**Proteome of SOX2/OCT4 reporter-positive and reporter-negative mouse EO771.ML1 mammary tumour cells with and without tetrathiomolybdate**

EO771.ML1 is a lung-metastatic variant of the mouse EO771 triple-negative mammary tumour line. A SOX2/OCT4-responsive GFP reporter marks a small, highly invasive subpopulation. Sorted reporter-positive and reporter-negative cells were treated with 0.5 µM tetrathiomolybdate or vehicle for 48 h before whole-cell proteomics. Tetrathiomolybdate chelates copper, a cofactor needed to assemble cytochrome c oxidase (Complex IV) of the respiratory chain.

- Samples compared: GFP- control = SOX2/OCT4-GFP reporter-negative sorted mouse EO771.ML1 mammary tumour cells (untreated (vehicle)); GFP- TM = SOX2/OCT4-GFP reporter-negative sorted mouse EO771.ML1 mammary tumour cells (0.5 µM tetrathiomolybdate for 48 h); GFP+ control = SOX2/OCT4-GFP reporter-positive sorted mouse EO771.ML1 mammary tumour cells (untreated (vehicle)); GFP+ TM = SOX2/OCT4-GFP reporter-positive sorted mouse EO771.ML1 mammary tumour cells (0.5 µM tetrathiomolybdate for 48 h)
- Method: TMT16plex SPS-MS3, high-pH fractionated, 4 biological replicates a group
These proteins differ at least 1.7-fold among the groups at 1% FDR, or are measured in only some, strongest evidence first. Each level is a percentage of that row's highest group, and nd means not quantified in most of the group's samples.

| gene name | description | GFP- control | GFP- TM | GFP+ control | GFP+ TM |
| --- | --- | --- | --- | --- | --- |
| Aass | Aminoadipate-semialdehyde synthase | 98 | 100 | 48 | 46 |
| Col6a2 | Collagen alpha-2(VI) chain | 65 | 56 | 100 | 85 |
| Sod1 | Superoxide dismutase [Cu-Zn] | 55 | 74 | 41 | 100 |
| Adh7 | All-trans-retinol dehydrogenase [NAD(+)] ADH7 | 57 | 59 | 100 | 83 |
| Cox5a | Cytochrome c oxidase subunit 5A, mitochondrial | 78 | 45 | 100 | 34 |
| Pdlim4 | PDZ and LIM domain protein 4 | 53 | 66 | 90 | 100 |
| Ssna1 | Microtubule nucleation factor SSNA1 | 87 | 73 | 100 | 51 |
| Tuba3b | Tubulin alpha chain | 57 | 59 | 100 | 69 |
| Ss18 | Protein SSXT | 97 | 81 | 100 | 47 |
| Dpy30 | Protein dpy-30 homolog | 100 | 66 | 87 | 42 |
| Erh | Enhancer of rudimentary homolog | 95 | 85 | 100 | 55 |
| Ppp3r1 | Calcineurin subunit B type 1 | 89 | 68 | 100 | 54 |
| Brk1 | Protein BRICK1 | 100 | 88 | 96 | 57 |
| Timm10 | Mitochondrial import inner membrane translocase subunit Tim10 | 84 | 68 | 100 | 54 |
| Selenbp2 | Selenium-binding protein 2 | 58 | 56 | 100 | 67 |
| Ifi205a | Interferon-activable protein 205-A | 66 | 76 | 55 | 100 |
| 2310011J03Rik | UPF0449 protein C19orf25 homolog | 100 | 71 | 98 | 56 |
| Cdc42ep5 | Cdc42 effector protein 5 | 93 | 76 | 100 | 55 |
| Dph5 | Diphthine methyl ester synthase | 56 | 95 | 64 | 100 |

The Complex IV subunit Cox5a falls with tetrathiomolybdate in both populations and is lowest in treated reporter-positive cells, fitting a loss of copper-dependent Complex IV. Cu/Zn superoxide dismutase (Sod1) instead rises with treatment, most strongly in reporter-positive cells. The lysine-degrading enzyme Aass is about twice as high in reporter-negative as in reporter-positive cells, regardless of treatment.